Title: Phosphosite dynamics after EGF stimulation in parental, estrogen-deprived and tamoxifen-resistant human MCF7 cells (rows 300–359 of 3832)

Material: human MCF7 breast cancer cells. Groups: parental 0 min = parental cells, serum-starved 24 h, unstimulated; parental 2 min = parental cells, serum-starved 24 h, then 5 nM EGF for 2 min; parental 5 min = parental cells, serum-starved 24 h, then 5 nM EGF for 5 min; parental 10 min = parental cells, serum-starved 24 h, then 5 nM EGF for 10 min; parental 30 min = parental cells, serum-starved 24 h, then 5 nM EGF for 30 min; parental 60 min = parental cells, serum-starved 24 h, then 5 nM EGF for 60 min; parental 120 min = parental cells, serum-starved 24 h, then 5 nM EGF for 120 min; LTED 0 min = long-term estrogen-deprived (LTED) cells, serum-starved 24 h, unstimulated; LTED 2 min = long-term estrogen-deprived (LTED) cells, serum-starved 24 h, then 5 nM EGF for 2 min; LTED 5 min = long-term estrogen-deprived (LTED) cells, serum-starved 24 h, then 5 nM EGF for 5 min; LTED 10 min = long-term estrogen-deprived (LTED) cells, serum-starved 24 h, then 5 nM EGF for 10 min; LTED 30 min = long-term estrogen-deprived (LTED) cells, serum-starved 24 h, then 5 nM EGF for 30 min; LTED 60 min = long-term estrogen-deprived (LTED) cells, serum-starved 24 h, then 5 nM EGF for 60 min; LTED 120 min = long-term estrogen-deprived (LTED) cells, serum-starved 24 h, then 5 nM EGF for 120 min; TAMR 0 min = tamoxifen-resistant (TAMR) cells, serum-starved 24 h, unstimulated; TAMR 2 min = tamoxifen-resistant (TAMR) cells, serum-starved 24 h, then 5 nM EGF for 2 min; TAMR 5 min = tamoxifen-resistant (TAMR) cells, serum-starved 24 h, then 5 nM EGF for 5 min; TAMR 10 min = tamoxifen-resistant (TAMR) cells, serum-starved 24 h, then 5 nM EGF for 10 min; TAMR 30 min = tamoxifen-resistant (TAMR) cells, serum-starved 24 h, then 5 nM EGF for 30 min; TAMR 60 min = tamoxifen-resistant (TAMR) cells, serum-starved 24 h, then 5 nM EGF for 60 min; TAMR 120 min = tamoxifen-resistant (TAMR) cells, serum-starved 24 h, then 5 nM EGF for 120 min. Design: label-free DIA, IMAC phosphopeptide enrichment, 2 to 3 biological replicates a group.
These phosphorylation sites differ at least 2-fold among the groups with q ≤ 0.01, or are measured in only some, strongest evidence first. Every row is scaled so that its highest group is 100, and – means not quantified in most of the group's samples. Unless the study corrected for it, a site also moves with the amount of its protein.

Gene	Site	Accession	Protein	parental 0 min	parental 2 min	parental 5 min	parental 10 min	parental 30 min	parental 60 min	parental 120 min	LTED 0 min	LTED 2 min	LTED 5 min	LTED 10 min	LTED 30 min	LTED 60 min	LTED 120 min	TAMR 0 min	TAMR 2 min	TAMR 5 min	TAMR 10 min	TAMR 30 min	TAMR 60 min	TAMR 120 min
FRK	Y46	P42685	Tyrosine-protein kinase FRK	89	90	94	95	100	99	80	6	6	–	–	4	6	–	–	–	–	3	4	–	–
MAPK3	Y204	P27361	Mitogen-activated protein kinase 3	6	75	100	27	14	13	11	13	62	49	40	37	28	18	11	72	70	59	41	35	25
JPH1	S216	Q9HDC5	Junctophilin-1	12	9	9	9	9	9	16	98	83	60	81	63	79	100	22	19	21	21	18	23	24
RBBP8NL	S262	Q8NC74	RBBP8 N-terminal-like protein	12	18	19	23	16	10	11	15	22	24	27	22	11	15	83	87	94	100	83	64	46
CASKIN1	S755	Q8WXD9	Caskin-1	3	–	–	–	–	5	–	41	62	74	54	50	28	30	51	63	100	77	72	60	57
SLC26A2	S12	P50443	Sulfate transporter	77	100	71	74	89	73	85	<1	2	3	–	–	1	3	12	4	5	–	–	5	6
BAD	S118	Q92934	Bcl2-associated agonist of cell death	8	10	9	9	10	9	8	35	33	35	38	37	40	44	100	81	54	89	89	100	83
BRAF	S151	P15056	Serine/threonine-protein kinase B-raf	13	25	38	41	35	22	26	58	78	86	100	89	83	87	30	17	41	51	50	48	37
CDH1	Y797	P12830	Cadherin-1	11	14	14	11	9	9	11	10	7	9	11	10	9	8	49	78	100	60	60	55	42
NHSL3	S971	Q9P206	NHS-like protein 3	8	4	4	3	2	5	3	7	5	3	3	2	3	4	17	88	100	9	10	9	9
SYTL2	S322	Q9HCH5	Synaptotagmin-like protein 2	–	8	12	22	16	14	9	25	27	52	64	100	87	47	13	21	50	39	42	38	22
KIDINS220	S1555	Q9ULH0	Kinase D-interacting substrate of 220 kDa	49	49	57	58	63	54	55	70	66	69	81	100	89	78	5	12	33	23	37	40	24
AHNAK	S4684	Q09666	Neuroblast differentiation-associated protein AHNAK	50	37	35	39	34	40	45	92	100	88	71	89	76	94	14	12	9	10	11	11	9
GDAP1	S11	Q8TB36	Ganglioside-induced differentiation-associated protein 1	6	9	8	9	6	7	6	76	88	88	60	100	75	66	12	14	10	13	10	9	10
WARS1	S467	P23381	Tryptophan--tRNA ligase, cytoplasmic	32	30	29	28	29	29	28	100	92	79	84	78	93	88	20	16	12	15	18	17	19
SH2D4A	S315	Q9H788	SH2 domain-containing protein 4A	9	9	21	25	10	7	6	6	9	18	27	19	15	8	28	76	100	67	42	26	18
HTT	S1874	P42858	Huntingtin	10	16	15	15	12	14	10	6	8	7	5	7	8	5	71	67	71	100	73	88	74
EEIG2	S193	Q5T8I3	EEIG family member 2	81	86	70	78	72	100	86	45	49	67	57	67	43	44	–	–	–	–	–	–	4
PROSER2	S43	Q86WR7	Proline and serine-rich protein 2	6	7	16	15	9	8	7	16	20	52	92	86	61	55	30	25	89	100	93	75	26
MIGA2	S224	Q7L4E1	Mitoguardin 2	42	41	37	39	43	41	62	14	13	15	13	12	12	15	83	98	100	80	99	80	96
ARHGAP32	S892	A7KAX9	Rho GTPase-activating protein 32	68	65	58	68	69	68	68	83	82	75	72	89	83	100	31	18	16	23	25	30	34
PPFIBP2	S512	Q8ND30	Liprin-beta-2	7	3	3	12	10	3	6	52	13	34	21	29	21	34	53	69	100	57	30	42	54
WASF2	S293	Q9Y6W5	Actin-binding protein WASF2	11	15	20	10	5	10	7	32	63	74	48	42	43	30	38	68	100	51	59	48	50
POGZ	S746	Q7Z3K3	Pogo transposable element with ZNF domain	11	12	20	35	15	12	11	6	10	39	73	32	23	12	14	49	100	96	58	37	15
MYCBP2	S2985	O75592	E3 ubiquitin-protein ligase MYCBP2	84	100	75	65	93	90	92	40	45	34	30	28	34	42	29	8	6	10	16	26	27
NOS1AP	S374	O75052	Carboxyl-terminal PDZ ligand of neuronal nitric oxide synthase protein	70	63	74	100	80	94	87	14	19	13	13	13	15	16	3	3	–	2	2	4	3
USP1	S475	O94782	Ubiquitin carboxyl-terminal hydrolase 1	45	62	46	42	43	53	49	95	91	85	33	81	88	100	5	4	4	12	12	4	5
AHNAK	S2397	Q09666	Neuroblast differentiation-associated protein AHNAK	13	28	90	100	15	10	10	8	20	37	76	24	16	16	2	3	3	7	4	3	2
KLC3	S466	Q6P597	Kinesin light chain 3	82	78	71	81	87	100	91	16	16	13	18	17	20	16	55	41	46	50	52	64	56
IRS1	S616	P35568	Insulin receptor substrate 1	17	20	100	78	23	11	9	–	3	11	15	7	7	–	2	12	21	19	9	7	2
THOC2	S1486	Q8NI27	THO complex subunit 2	–	–	–	–	–	4	–	56	<1	1	28	8	100	80	–	15	7	44	–	55	–
ERF	T526	P50548	ETS domain-containing transcription factor ERF	5	18	49	38	8	9	6	8	42	58	75	40	32	18	13	51	91	100	61	45	26
ARHGEF16	S107	Q5VV41	Rho guanine nucleotide exchange factor 16	7	8	8	9	6	7	4	15	30	50	25	25	22	19	57	100	87	59	53	51	43
MIGA2	S276	Q7L4E1	Mitoguardin 2	36	50	49	37	45	52	41	12	15	11	14	16	16	15	82	81	75	83	88	86	100
WDR44	S561	Q5JSH3	WD repeat-containing protein 44	30	35	31	30	28	27	28	81	100	91	90	69	77	80	2	12	–	12	3	1	12
FGD3	S128	Q5JSP0	FYVE, RhoGEF and PH domain-containing protein 3	5	4	3	–	–	–	–	–	3	–	–	–	–	–	100	69	71	92	92	88	97
SYNPO2	S902	Q9UMS6	Synaptopodin-2	100	85	82	72	56	60	68	4	4	–	–	5	<1	–	–	–	–	–	–	–	–
EPPK1	S3249	P58107	Epiplakin	11	8	8	5	7	4	3	12	8	8	8	8	8	4	31	100	71	44	38	40	33
TNKS1BP1	S1666	Q9C0C2	182 kDa tankyrase-1-binding protein	24	31	43	60	46	34	25	15	18	25	39	40	32	24	35	47	63	85	100	96	56
DIP2C	S89	Q9Y2E4	Disco-interacting protein 2 homolog C	5	9	6	4	9	10	11	76	61	66	72	80	86	100	18	15	10	7	12	14	14
PFKFB2	S493	O60825	6-phosphofructo-2-kinase/fructose-2,6-bisphosphatase 2	82	100	99	79	90	89	71	22	16	16	9	17	17	15	18	14	7	7	9	9	13
FKBP10	S571	Q96AY3	Peptidyl-prolyl cis-trans isomerase FKBP10	–	–	–	–	–	–	–	78	70	70	64	64	87	100	–	<1	–	–	–	–	–
TNRC18	S2771	O15417	Trinucleotide repeat-containing gene 18 protein	7	9	49	85	13	9	–	12	18	69	100	58	26	16	–	33	96	72	59	37	20
IRS2	S306	Q9Y4H2	Insulin receptor substrate 2	23	35	41	25	24	25	23	59	84	100	84	76	79	67	–	9	12	–	–	14	–
PFKFB2	S466	O60825	6-phosphofructo-2-kinase/fructose-2,6-bisphosphatase 2	65	74	100	95	71	64	72	13	18	29	26	22	24	16	16	29	31	31	28	24	19
LRRC41	S155	Q15345	Leucine-rich repeat-containing protein 41	59	59	58	57	86	60	94	58	84	75	94	69	92	100	11	29	12	13	11	18	23
AHNAK	S5448	Q09666	Neuroblast differentiation-associated protein AHNAK	34	40	55	32	28	36	26	61	100	100	71	68	70	60	18	13	25	17	18	14	11
PRR14	T363	Q9BWN1	Proline-rich protein 14	9	22	22	44	46	38	23	11	12	15	36	33	37	27	56	81	99	92	100	91	66
TNS1	S1401	Q9HBL0	Tensin-1	100	63	70	5	38	15	12	<1	–	<1	<1	–	<1	–	2	1	–	<1	1	1	2
SHROOM3	S910	Q8TF72	Protein Shroom3	100	98	68	56	81	94	90	36	28	23	16	22	26	34	100	69	51	51	63	75	88
BAG3	S289	O95817	BAG family molecular chaperone regulator 3	69	68	100	71	65	65	67	13	20	39	30	21	22	17	6	7	10	13	7	5	8
PPM1G	S527	O15355	Protein phosphatase 1G	11	12	14	11	13	13	12	6	6	6	6	6	6	7	12	52	100	18	36	34	19
ZFC3H1	S352	O60293	Zinc finger C3H1 domain-containing protein	18	21	44	88	23	19	19	–	6	20	34	22	14	9	19	45	100	87	55	36	20
NOS1AP	S371	O75052	Carboxyl-terminal PDZ ligand of neuronal nitric oxide synthase protein	70	63	74	100	80	94	87	14	19	13	13	13	15	16	3	3	–	2	2	4	3
ANK3	S4298	Q12955	Ankyrin-3	15	14	33	51	31	18	14	26	33	64	100	95	75	36	23	27	51	76	56	42	26
MYO5A	S600	Q9Y4I1	Unconventional myosin-Va	8	6	7	–	6	5	2	79	83	84	91	93	88	100	–	8	4	4	3	–	4
SRGAP3	S858	O43295	SLIT-ROBO Rho GTPase-activating protein 3	–	7	14	10	3	3	–	25	73	100	97	71	59	32	–	–	–	–	–	–	–
PIMREG	S16	Q9BSJ6	Protein PIMREG	73	76	75	98	86	71	100	33	39	64	85	32	29	33	12	12	16	13	10	8	11
CTNND1	S920	O60716	Catenin delta-1	74	69	69	57	79	75	81	72	79	59	49	60	69	100	32	7	5	13	23	29	31
IRS1	S527	P35568	Insulin receptor substrate 1	–	48	86	97	33	26	21	8	24	31	25	15	11	–	–	45	90	100	46	27	–